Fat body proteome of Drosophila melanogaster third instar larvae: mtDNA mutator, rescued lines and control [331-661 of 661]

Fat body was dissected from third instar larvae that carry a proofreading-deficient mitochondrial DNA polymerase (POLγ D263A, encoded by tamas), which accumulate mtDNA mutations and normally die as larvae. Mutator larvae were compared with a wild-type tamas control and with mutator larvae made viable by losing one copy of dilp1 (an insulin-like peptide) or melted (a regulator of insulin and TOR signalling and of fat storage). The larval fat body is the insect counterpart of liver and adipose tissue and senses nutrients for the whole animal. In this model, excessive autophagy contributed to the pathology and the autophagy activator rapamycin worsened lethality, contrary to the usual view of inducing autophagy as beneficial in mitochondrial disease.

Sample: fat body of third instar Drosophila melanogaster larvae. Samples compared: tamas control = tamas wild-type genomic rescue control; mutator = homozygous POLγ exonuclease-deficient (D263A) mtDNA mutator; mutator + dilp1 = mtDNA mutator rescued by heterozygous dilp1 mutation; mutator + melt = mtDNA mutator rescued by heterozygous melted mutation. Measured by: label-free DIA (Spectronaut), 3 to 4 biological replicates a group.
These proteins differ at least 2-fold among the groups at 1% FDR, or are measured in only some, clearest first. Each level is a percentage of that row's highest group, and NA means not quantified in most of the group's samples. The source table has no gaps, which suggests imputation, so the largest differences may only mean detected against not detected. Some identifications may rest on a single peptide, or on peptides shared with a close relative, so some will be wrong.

Symbol	Accession	Description	tamas control	mutator	mutator + dilp1	mutator + melt
Dmel\CG5080	Q7K3E2	LD34147p	83	100	35	31
Dmel\CG17327	Q9VG06	Aminoacyl-tRNA hydrolase	27	65	89	100
GstD2	Q9VG98	Glutathione S-transferase D2	22	42	49	100
Idgf2	Q9V3D4	Chitinase-like protein Idgf2	64	100	30	41
Bhmt	Q9VJ31	Betaine-homocysteine S-methyltransferase	25	71	32	100
Gbp2	Q7K533	GH14572p	100	59	24	37
Cyp4p3	Q9V559	Probable cytochrome P450 4p3	38	100	31	46
mRpS18B	Q9VIN9	28S ribosomal protein S18-2, mitochondrial	23	35	100	68
alpha-Est2	Q961N0	Alpha-Esterase-2, isoform A	59	100	34	48
Dmel\CG33510	Q59DY2	CHK domain-containing protein	100	28	65	48
CG1961	Q9VZ32	apyrase	20	78	33	100
Hex-C	Q7JYW9	Phosphotransferase	98	39	100	89
pdgy	Q9VXZ8	Luciferin 4-monooxygenase	36	100	40	54
ome	Q9VUH1	Venom dipeptidyl peptidase 4	23	100	30	38
Dmel\CG2680	Q9W4W5	RE47284p	24	47	49	100
Piezo	M9MSG8	Piezo-type mechanosensitive ion channel component	64	100	35	37
Syx13	Q9VU45	LD27581p	62	100	25	49
mRpS35	Q9VZX6	LD06441p	32	28	100	80
AK-3	Q9VF23	Arginine kinase	24	22	100	47
PPO1	Q7K2W6	tyrosinase	39	100	26	51
Dmel\CG2187	P91659	Uncharacterized protein D3-100EF	21	27	100	89
Dmel\CG7231	Q8MQP2	MIP16184p	65	100	26	36
lincRNA.S5087	Q9VUC9	Uncharacterized protein, isoform A	100	31	37	29
Nepl10	A1Z910	Neprilysin-like 10	100	25	37	48
dnd	Q9VD64	ADP-ribosylation factor-like protein 3	29	65	46	100
Nacalpha	Q94518	Nascent polypeptide-associated complex subunit alpha	100	38	84	59
Apoltp	Q7KTG2	Apolipoprotein lipid transfer particle	54	100	40	41
CG8306	Q960W6	Putative fatty acyl-CoA reductase CG8306	24	61	68	100
ACSL1	E2QCY2	Long-chain-fatty-acid--CoA ligase	60	100	36	41
Idgf3	Q8MLZ7	Chitinase-like protein Idgf3	57	100	31	42
Prx2540-2	Q7JX87	Peroxiredoxin 2540-2	40	100	50	68
aay	Q9VSY6	Phosphoserine phosphatase	23	100	41	48
mesh	Q0KHY3	Protein mesh	26	61	42	100
CG1735	M9PI18	Membrane-bound notch regulator, isoform I	100	22	28	23
rumi	Q8T045	O-glucosyltransferase rumi	100	74	22	41
fat-spondin	Q7KN04	F-spondin	100	77	30	46
Dmel\CG6762	M9MSF7	Sulfiredoxin	100	31	29	66
Dmel\CG14823	Q9VS11	Lysozyme	100	29	24	29
sprt	Q961J0	GH21160p	100	26	30	28
mRpS9	Q8SXF0	Mitochondrial ribosomal protein S9	32	27	100	70
EG:103E12.2	Q9W5B4	GH18858p	100	39	27	25
CAHbeta	Q9VHJ5	Carbonic anhydrase	57	100	35	50
CG4928	Q9Y115	UNC93-like protein	26	79	68	100
rswl	Q7JUX9	Mitochondrial ribonuclease P protein 1 homolog	29	34	100	89
CG14762-RA	D0Z756	MIP14966p	58	100	23	27
CG18473	Q9VHF2	Phosphotriesterase-related protein	25	57	38	100
CtsB	Q9VY87	Cathepsin B1, isoform A	100	82	27	34
kermit	Q7JX82	GH21964p	29	34	79	100
AsnS	Q7KTW9	Asparagine synthetase [glutamine-hydrolyzing]	38	78	100	81
Dmel\CG9300	Q9VW10	Nucleolar protein 11	24	29	100	46
Dmel\CG10126	Q86PF4	GH08978p	28	100	30	68
Pur-alpha	Q95RR6	LD15002p	43	100	27	39
Odc1	P40807	Ornithine decarboxylase 1	27	100	53	36
clu	A1ZAB5	Protein clueless	42	36	99	100
Dmel\CG31705	Q9VKG4	BcDNA.GH07269	100	94	25	47
Egfr	Q8MLW0	Receptor protein-tyrosine kinase	100	81	32	35
mRpS11	Q9VEN6	Mitochondrial ribosomal protein S11	32	37	100	82
CG14818	O97420	UPF0184 protein CG14818	24	46	93	100
Idgf6	Q23997	Imaginal disk growth factor 6	87	100	31	45
Dmel\CG9643	Q9VQJ8	Protein-lysine N-methyltransferase CG9643	89	34	100	88
Cyp9f2	Q9VG82	Probable cytochrome P450 9f2	56	100	34	49
Dmel\CG32640	Q8I079	J domain-containing protein	100	47	45	31
Spn43Ab	A1Z6V5	FI01422p	87	100	30	41
Sf3b5	Q9VHI4	Splicing factor 3B subunit 5	25	96	100	37
Reg-2	Q94915	Rhythmically expressed gene 2 protein	93	100	35	45
Arlr	Q9VZ49	Endoribonuclease Arlr	100	89	29	39
sel	Q7JXF7	Protein seele	100	37	81	57
bol	Q24207	Protein boule	35	25	68	100
ref(2)P	P14199	Protein ref(2)P	100	86	36	34
Dmel\CG1105	Q9VI53	LD44267p	100	47	38	43
Cyp6w1	Q9V9L1	Probable cytochrome P450 6w1	100	45	24	54
Dmel\CG5087	M9PEV2	HECT-type E3 ubiquitin transferase	30	100	46	59
RagC-D	Q7K519	GH16429p	95	100	26	58
Dmel\CG1265	Q9VZF3	Solute carrier family 66 member 3	33	91	91	100
Akap200	Q9VLL3	A-kinase anchor protein 200	100	60	33	40
Dmel\CG7320	Q9VVP2	MIP25823p1	100	48	27	40
CAP	A1Z871	CAP, isoform B	100	35	45	43
Dif	P98149	Dorsal-related immunity factor Dif	50	100	41	25
Dmel\CG9512	Q9VY05	GH11762p	39	27	38	100
cg7461	A1ZBJ2	Very long-chain specific acyl-CoA dehydrogenase, mitochondrial	48	100	44	41
gas	Q9W243	carboxylesterase	73	25	100	94
bez	Q961K6	GH19047p	76	100	34	32
Esyt2	A0A0B4K6F9	Extended synaptotagmin-like protein 2, isoform C	100	69	47	39
ND-B16.6	Q9W402	NADH dehydrogenase [ubiquinone] 1 alpha subcomplex subunit 13	100	38	34	40
mtd	A0A0B4K620	Mustard, isoform V	29	81	57	100
bor	Q9VEX6	ATPase family AAA domain-containing protein 3A homolog	37	65	89	100
uex	A0A0B7P9G0	Unextended protein	37	100	50	55
mRpL10	Q9VPL3	Large ribosomal subunit protein uL10m	25	36	100	77
Dmel\CG1648	Q7K2P3	GH20817p	72	32	100	87
path	Q9VT04	Proton-coupled amino acid transporter-like protein pathetic	61	100	34	38
GstE10	Q4V6J1	Glutathione S transferase E10, isoform A	28	100	40	77
Tango2	Q9VYA8	Transport and Golgi organization protein 2	30	54	47	100
Vamp7	Q7JYX5	Vesicle-associated membrane protein 7	100	70	38	37
Mal-A5	Q5U124	alpha-glucosidase	100	68	30	35
Dmel\CG6870	Q9VJC0	GEO08203p1	100	27	34	43
38B.13	Q9VIP3	FI02810p	59	100	30	46
Dmel\CG7384	Q9VKU2	LD46023p	50	100	27	27
Dmel\CG7408	Q9VVM1	Uncharacterized protein, isoform B	29	100	33	52
Dmel\CG1572	Q9VYX8	LD04844p	74	100	27	35
RpL24-like	Q9VGN9	Probable ribosome biogenesis protein RLP24	31	30	100	92
Dmel\CG3907	Q6IDE2	GH07226p	100	29	56	30
Dmel\CG5793	Q9VDE2	oxaloacetate tautomerase	100	26	51	41
Alr	C0PVB3	Sulfhydryl oxidase	37	92	100	86
Dmel\CG11313	A0A0B4KI65	CLIP domain-containing serine protease	100	27	43	52
regucalcin	Q9VYR1	Regucalcin homologue	74	100	32	28
SdhA	Q94523	Succinate dehydrogenase [ubiquinone] flavoprotein subunit, mitochondrial	36	93	70	100
CG32787	Q9W4P6	Oligopeptide transporter 1	27	53	39	100
AMPdeam	D0IQK3	AMP deaminase	100	56	32	51
Dmel\CG10550	Q9VBS7	Uncharacterized protein, isoform B	33	41	33	100
Sod3	Q7JR71	Extracellular superoxide dismutase [Cu-Zn]	100	50	41	31
Dmel\CG2852	Q9W227	Peptidyl-prolyl cis-trans isomerase	100	46	53	52
Dmel\CG1440	Q9W3F6	Bleomycin hydrolase	56	100	33	60
cue	Q95RU0	Protein cueball	40	100	34	38
Sfxn2	Q9VVW3	Sideroflexin-2	29	100	47	86
Dmel\CG7632	Q9VP50	SD17025p	31	92	91	100
IMP	Q9VUW4	Inositol-1-monophosphatase	33	50	64	100
Tom70	Q9VKC8	FI03495p	40	53	100	76
Sip1	Q7K5M6	GH04176p	29	100	64	97
Dmel\CG5084	A1ZB17	Uncharacterized protein, isoform A	29	100	68	67
subdued	A0A0B4JCY1	Anoctamin	29	100	39	50
mRpL21	Q9VVX4	Mitochondrial ribosomal protein L21, isoform A	48	33	100	79
tok	Q9VC47	Protein tolkin	100	47	35	32
EG:22E5.5	Q960D4	SD06560p	64	100	40	45
Gpo1	Q7K569	Glycerol-3-phosphate dehydrogenase	61	100	39	43
Pld3	Q9VIF2	GM01519p	48	100	44	41
Cyp4s3	Q9VXY0	Probable cytochrome P450 4s3	100	45	44	43
RpLP2	P05389	Large ribosomal subunit protein P2	43	68	100	79
Cyp4d1	P33269	Cytochrome P450 4d1	100	37	54	46
Dmel\CG8323	Q7JZE8	RE38146p	34	83	54	100
Jheh1	Q7JRC3	Epoxide hydrolase	100	73	37	52
Pgd	P41572	6-phosphogluconate dehydrogenase, decarboxylating	100	45	73	67
Prx2	Q9V3P0	Peroxiredoxin 2	44	100	75	85
Nt5b	Q9VWV4	5' nucleotidase B, isoform E	100	66	38	61
Desat1	Q7K4Y0	Desaturase 1, isoform A	35	100	48	58
bic	Q7KM15	Transcription factor BTF3	100	39	70	69
Dmel\CG6834	Q9VGJ7	FI23918p1	97	34	88	100
Galk	Q95U34	GH11113p	55	47	38	100
Mal-B2	A0A4P1SA55	Maltase B2, isoform E	33	30	63	100
Snx1	Q9VQQ6	FI18122p1	100	59	44	43
Dmel\CG34150	Q0KI15	Complex III assembly factor LYRM7	34	45	100	70
Shawn	Q9VWG0	Solute carrier family 25 protein Shawn	34	53	75	100
ClpP	Q9VKY3	ATP-dependent Clp protease proteolytic subunit	36	100	77	52
PPO2	Q9V521	Phenoloxidase 2	50	100	36	56
Dmel\CG17032	Q9VUV8	RE41485p	42	100	32	36
LanA	Q00174	Laminin subunit alpha	90	100	41	47
Dmel\CG31098	Q9VBT1	CHK domain-containing protein	58	41	100	94
mRpL11	Q9VFJ2	Large ribosomal subunit protein uL11m	31	40	100	78
Pdxk	Q7KUC2	Pyridoxal kinase	44	98	57	100
NAT1	A1Z968	NAT1, isoform D	100	36	64	76
Dmel\CG8435	Q7JVH0	Splicing factor YJU2	31	97	89	100
Dmel\CG17110	Q8T490	N-acyl-aliphatic-L-amino acid amidohydrolase	99	100	36	77
EG:63B12.11	Q9W551	GEO02601p1	41	37	100	86
aSMase	A0A0B4LGL2	Sphingomyelin phosphodiesterase	100	30	32	57
BcDNA:AT13707	A1Z8I8	Uncharacterized protein, isoform E	100	31	99	78
CG5033	Q7K0Y1	Ribosome biogenesis protein BOP1 homolog	30	50	100	55
Lamtor3	Q9VJD2	Ragulator complex protein LAMTOR3 homolog	53	100	31	42
Zip71B	A4IJ72	IP18018p	32	47	68	100
ND-42	P91929	NADH dehydrogenase [ubiquinone] 1 alpha subcomplex subunit 10, mitochondrial	100	46	40	45
Gp93	Q9VAY2	Heat shock protein 83	100	50	76	58
Marc	A1Z803	FI02892p	42	100	39	55
Sph35	Q9VL01	Phenoloxidase-activating factor 2	100	94	37	52
AnxB10	P22465	Annexin B10	74	100	37	46
fz2	Q9VVX3	Frizzled-2	97	100	40	33
Dmel\CG7900	Q9VHV9	Amidase domain-containing protein	86	100	44	50
Jheh2	Q7KB18	Epoxide hydrolase	100	83	41	65
Prat2	Q967S0	Amidophosphoribosyltransferase	100	39	40	38
Mtpalpha	Q9V397	Enoyl-CoA hydratase	56	100	46	51
Dmel\CG14715	Q9VGK3	Peptidylprolyl isomerase	33	45	57	100
Dmel\CG15879	Q9W048	AB hydrolase-1 domain-containing protein	37	100	51	37
CG11583	Q9VZE6	Ribosome biogenesis protein BRX1 homolog	45	36	100	58
Mecr	Q9V6U9	Enoyl-[acyl-carrier-protein] reductase, mitochondrial	44	100	63	78
tobi	Q9VBR6	RE74917p	100	33	58	34
NaPi-T	Q7JZR4	Na[+]-dependent inorganic phosphate cotransporter, isoform A	35	91	66	100
CG30022;CG30023	Q86PD3	Persulfide dioxygenase ETHE1, mitochondrial	43	98	68	100
Baldspot	Q9VV87	Very long chain fatty acid elongase 6	79	35	100	91
Snx6	M9NDI3	Sorting nexin 6, isoform B	100	43	44	43
for	Q03043	cGMP-dependent protein kinase, isozyme 2 forms cD4/T1/T3A/T3B	100	54	65	41
Mthfs	Q8MLS1	5-formyltetrahydrofolate cyclo-ligase	100	73	47	43
P5cr-2	Q9VEJ3	Pyrroline-5-carboxylate reductase	57	100	37	45
Adgf-A	Q9VVK5	Adenosine deaminase	47	100	37	33
P32	Q7JXC4	CG6459 protein	41	55	100	72
Fas3	Q8INX7	Fasciclin 3, isoform C	39	100	53	63
Dmel\CG4752	Q9W247	FI03324p	44	89	77	100
Dmel\CG7739	Q9VUQ7	RE36966p	77	100	36	42
dare	Q9V3T9	NADPH:adrenodoxin oxidoreductase, mitochondrial	74	100	36	61
CG14100	Q9VW14	rRNA methyltransferase 3, mitochondrial	36	50	99	100
fiz	Q9VY04	Fezzik, isoform A	64	100	36	62
FeCh	Q9V9S8	Ferrochelatase, mitochondrial	45	86	81	100
CG5822	Q7KTP7	LP22840p	48	100	33	51
Tmem70	Q95SS8	Transmembrane protein 70 homolog, mitochondrial	36	57	67	100
cib	O97428	Ciboulot, isoform A	99	100	41	45
Timmdc1	P81928	Complex I assembly factor TIMMDC1, mitochondrial	39	87	81	100
Ntan1	Q7KIS4	N-terminal amidohydrolase 1, isoform C	100	68	38	40
Dmel\CG9581	Q9W5W7	GH19483p	34	70	72	100
Pvr	B6IDV6	PDGF-and VEGF-receptor related, isoform G	69	100	42	55
Dmel\CG8839	Q7K2E1	LD05247p	50	100	37	54
Dmel\CG42307	B7Z0C9	GH15104p1	37	54	100	71
Idgf4	Q9W303	Chitinase-like protein Idgf4	70	100	39	48
v	P20351	Tryptophan 2,3-dioxygenase	100	43	61	54
GC1	Q9VGF7	Glutamate carrier 1, isoform A	100	49	37	62
drk	Q08012	Growth factor receptor-bound protein 2	100	49	36	38
Dmel\CG7460	Q9VVK1	Uncharacterized protein, isoform B	100	41	65	75
Dmel\CG8478	E1JIH4	Uncharacterized protein, isoform D	35	47	100	77
Dmel\CG11771	Q9VC06	LD37516p	41	72	96	100
Gnpda	Q9VMP9	Glucosamine-6-phosphate deaminase	100	53	40	48
ATPCL	A0A0B4LFH8	ATP-citrate synthase	100	47	78	70
Ugt302C1	Q9VGT3	GM04645p	37	76	87	100
Arf6	P40946	ADP-ribosylation factor 6	100	59	51	38
ND-49	Q9V4E0	Complex I-49kD	100	49	50	50
ND-23	Q9VF27	NADH dehydrogenase (ubiquinone) 23 kDa subunit	100	53	48	52
eIF5B	Q9VZP5	Eukaryotic translation initiation factor 5B	100	47	78	58
Rab32	A1Z7S2	Ras-related protein Rab	62	48	100	97
Rap1	P08645	Ras-related protein Rap1	100	75	53	39
CT27394	Q9W306	GEO08256p1	100	91	44	38
Cdk5	P48609	Cyclin-dependent kinase 5 homolog	100	84	39	56
LanB1	P11046	Laminin subunit beta-1	78	100	42	55
Tig	Q9VMD9	Tiggrin	100	86	43	47
Rexo5	Q9VRX7	LD29573p	39	54	100	80
Nulp1	M9PBV6	Nuclear localized protein 1, isoform B	100	40	56	60
Cyp6g1	Q9V674	Cytochrome P450 6g1	100	77	50	61
Tkt	Q9VHN7	transketolase	100	49	82	68
dctr9	Q9W1T9	Uncharacterized protein	40	38	100	77
Dmel\CG3609	Q9VQB4	Trans-1,2-dihydrobenzene-1,2-diol dehydrogenase	100	40	88	74
Dmel\CG31729	Q9VK04	Phospholipid-transporting ATPase	78	100	49	48
pst	Q8IQ80	GH06117p	86	100	60	43
Pfdn1	Q9VMH8	GEO07746p1	79	41	100	95
TrpRS	Q0KI98	Tryptophanyl-tRNA synthetase	64	45	85	100
Pdi	P54399	Protein disulfide-isomerase	100	49	74	61
Lsd-1	Q9VCI3	Lipid storage droplets surface-binding protein 1	66	100	46	48
Dmel\CG12576	Q9VR57	RE18169p	100	81	42	47
mEFTs	Q9VJC7	Elongation factor Ts, mitochondrial	42	61	100	100
Hn	P17276	Protein henna	100	72	39	47
Lsd-2	Q9VXY7	Lipid storage droplets surface-binding protein 2	66	100	53	46
RagA-B	Q9VHJ4	GH04846p	84	100	40	47
CG4456	P22978	Rhodanese domain-containing protein CG4456	39	95	61	100
mRpS29	Q9W253	Small ribosomal subunit protein mS29	47	39	100	80
Dmel\CG8066	Q9VFI3	GEO08281p1	83	100	39	50
Acbp2	P42281	Acyl-CoA-binding protein homolog	100	53	57	42
mIF2	Q9VAV2	FI21480p1	38	100	98	87
ND-24	Q9VX36	NADH dehydrogenase (Ubiquinone) 24 kDa subunit, isoform A	100	48	56	60
mRpL23	Q9W021	Large ribosomal subunit protein uL23m	38	39	100	68
Pgm1	Q9VUY9	Phosphoglucomutase 1	100	47	81	72
Gp150	A0A0B4LGB0	Gp150, isoform E	100	87	47	40
Vps2	Q9VBI3	RH72336p	92	100	45	55
AOX1	Q9VF53	Aldehyde oxidase 1	40	100	64	80
LeuRS-m	Q9VZ82	Leucyl-tRNA synthetase	38	49	100	83
Pgi	P52029	Glucose-6-phosphate isomerase	100	46	75	73
Paics	Q9I7S8	Bifunctional phosphoribosylaminoimidazole carboxylase/phosphoribosylaminoimidazole succinocarboxamide synthetase	100	74	54	47
UK114	Q9V3W0	RutC family protein UK114	100	70	40	49
anon-EST:Posey113	Q9W4R9	LD13611p	47	49	96	100
ND-B14.7	Q7JYH3	Complex I-B14.7	100	38	45	40
mRpL30	Q9W4I3	39S ribosomal protein L30, mitochondrial	63	45	100	94
Rrp5	Q9VC94	rRNA biogenesis protein RRP5	40	43	100	68
zetaCOP	Q8IQP2	Coatomer subunit zeta	69	42	100	56
NP15.6	Q9V3L7	Complex I-ESSS	100	41	86	51
Hrs	Q960X8	Hepatocyte growth factor-regulated tyrosine kinase substrate	100	50	46	54
Pdcd4	Q9VY91	Programmed cell death protein 4	100	66	51	45
Myo31DF	Q23978	Unconventional myosin ID	39	100	63	82
Elp2	Q7K4B3	Elongator complex protein 2	46	100	89	67
cype	Q9VMS1	Cyclope, isoform A	100	42	60	60
Mtpbeta	Q9W1H8	acetyl-CoA C-acyltransferase	57	100	48	56
PlexA	Q9V491	Plexin A, isoform A	82	100	50	57
dHspB8	Q9VWG1	LD37169p	100	83	47	51
Dmel\CG6607	Q9VC66	Coiled-coil domain-containing protein 128	100	49	39	60
mRpL37	Q9VGW9	Large ribosomal subunit protein mL37	49	41	100	62
Dp1	Q7KN75	Dodeca-satellite-binding protein 1, isoform A	86	50	100	79
TrpRS-m	Q9VVL8	Tryptophanyl-tRNA synthetase	46	81	99	100
FBgn	Q9VKU3	CG6094 protein	48	52	100	96
ND-B15	Q6IDF5	Complex I-B15	100	57	43	65
Pcd	O76454	Pterin-4-alpha-carbinolamine dehydratase	100	58	62	44
clt	Q9W2F4	Cricklet	41	74	78	100
Got1	A1ZAA5	Aspartate transaminase	100	47	57	53
ND-B14.5A	O97418	Complex I-B14.5a	100	41	55	48
l(2)gl	P08111	Lethal(2) giant larvae protein	47	100	54	64
BEST:HL05962	Q7JY89	RE35124p	43	100	55	69
Lpin	A0A0B4JD00	Phosphatidate phosphatase	48	100	52	57
Syx1A	Q24547	Syntaxin-1A	46	100	42	50
NTPase	M9PBV2	NTPase, isoform F	45	64	66	100
Dmel\CG7791	A1Z6H6	Peptidase_M3 domain-containing protein	42	59	100	86
mRpS31	Q9VUX1	28S ribosomal protein S31, mitochondrial	59	45	89	100
ND-75	Q94511	NADH-ubiquinone oxidoreductase 75 kDa subunit, mitochondrial	100	49	92	72
ND-B17	Q9V3W2	Complex I-B17	100	49	52	59
Aralar	Q9VA73	Electrogenic aspartate/glutamate antiporter Aralar, mitochondrial	100	50	48	58
eRF1	Q9VPH7	Eukaryotic peptide chain release factor subunit 1	100	47	91	69
Sccpdh2	Q9VG81	RH49330p	68	100	47	53
Dmel\CG2065	Q7JYX2	NADP-retinol dehydrogenase	100	42	52	64
vkg	Q9VMV5	Viking, isoform A	61	100	42	45
Rab7	O76742	Ras-related protein Rab7	100	96	44	46
mt:CoII	P00408	Cytochrome c oxidase subunit 2	100	45	74	56
CaMKI	A4V110	Calcium/calmodulin-dependent protein kinase I, isoform I	100	87	46	47
CG32795	Q9U1M2	Transmembrane protein 120 homolog	55	44	73	100
Cyp6d2	Q9W223	Probable cytochrome P450 6d2	99	47	90	100
Rab4	Q7KY04	Small monomeric GTPase	97	100	46	73
sgll	Q7KSW3	Pyridoxal 5'-phosphate synthase	100	43	51	54
Pect	Q7KTB3	CTP:phosphoethanolamine cytidylyltransferase	100	62	68	48
Sil1	Q9VBV5	Nucleotide exchange factor Sil1	87	49	100	96
Hsp60C	Q9VMN5	60 kDa heat shock protein homolog 2, mitochondrial	44	55	100	60
l(1)G0289	Q9W2V9	LD40707p	100	46	52	45
Fas2	P34082	Fasciclin-2	50	100	50	97
Dmel\CG1635	Q95TK5	LD44914p	49	100	57	69
D2hgdh	Q7K511	D-2-hydroxyglutarate dehydrogenase, mitochondrial	50	77	71	100
Lamtor2	Q9V8I2	Ragulator complex protein LAMTOR2 homolog	67	100	51	44
RpL36	P49630	Large ribosomal subunit protein eL36	100	45	84	68
Dbp80	O61305	DEAD-box helicase Dbp80	47	100	48	56
Jabba	A0A0B4KFV2	Jabba, isoform H	81	100	58	46
Sfxn1-3	Q9VN13	Sideroflexin-1-3	62	100	49	56
Rnf11	Q8SX35	GEO07743p1	98	100	47	45
Dmel\CG9953	Q9VS02	Serine protease K12H4.7	46	100	48	49
anon-WO0153538.36	Q9VAC1	Acetyl-CoA deacylase	47	100	65	67
Dmel\CG7453	Q9VWL3	Uncharacterized protein	100	44	62	47
Gbeta13F	P26308	Guanine nucleotide-binding protein subunit beta-1	62	100	50	49
CG8475	Q9VLS1	Probable phosphorylase b kinase regulatory subunit beta	100	99	48	54
Otud6	Q9VUN9	ubiquitinyl hydrolase 1	100	45	95	70
CCG31673	Q9VII9	Glyoxylate reductase/hydroxypyruvate reductase	64	100	46	56
COX5B	Q9VMB9	Cytochrome c oxidase subunit 5B, isoform A	100	54	56	49
piwi	Q9VKM1	Protein piwi	45	100	71	85
Dmel\CG7997	Q7K127	Alpha-galactosidase	100	79	49	53
mRpL12	Q9VSR5	GM03767p	62	47	91	100
TfIIS	P20232	Transcription elongation factor S-II	65	48	100	71
Lnpk	Q7K2N0	Endoplasmic reticulum junction formation protein lunapark	100	45	54	49
Fer2LCH	Q9VA83	Ferritin light chain	100	83	46	65
Dmel\CG10527	Q9W2M4	Farnesoic acid O-methyl transferase domain-containing protein	82	100	47	53
Rab14	O18336	Ras-related protein Rab-14	86	100	54	47
BcDNA:RE36920	Q9VK90	Heat shock factor-binding protein 1	100	57	60	49
cg2736	Q9W0X1	GH15894p	100	61	48	47
Nt5a	Q961B3	5'-nucleotidase domain-containing protein 1	100	47	76	97
nrv1	Q24046	Sodium/potassium-transporting ATPase subunit beta-1	48	78	66	100
Aprt	P12426	Adenine phosphoribosyltransferase	100	48	60	65
ND-15	Q7K1C0	Complex I-15 kDa	100	53	49	58
Yqy	Q9VWJ0	SD10554p	50	85	95	100
lqf	A8JNM3	Liquid facets, isoform F	96	100	50	87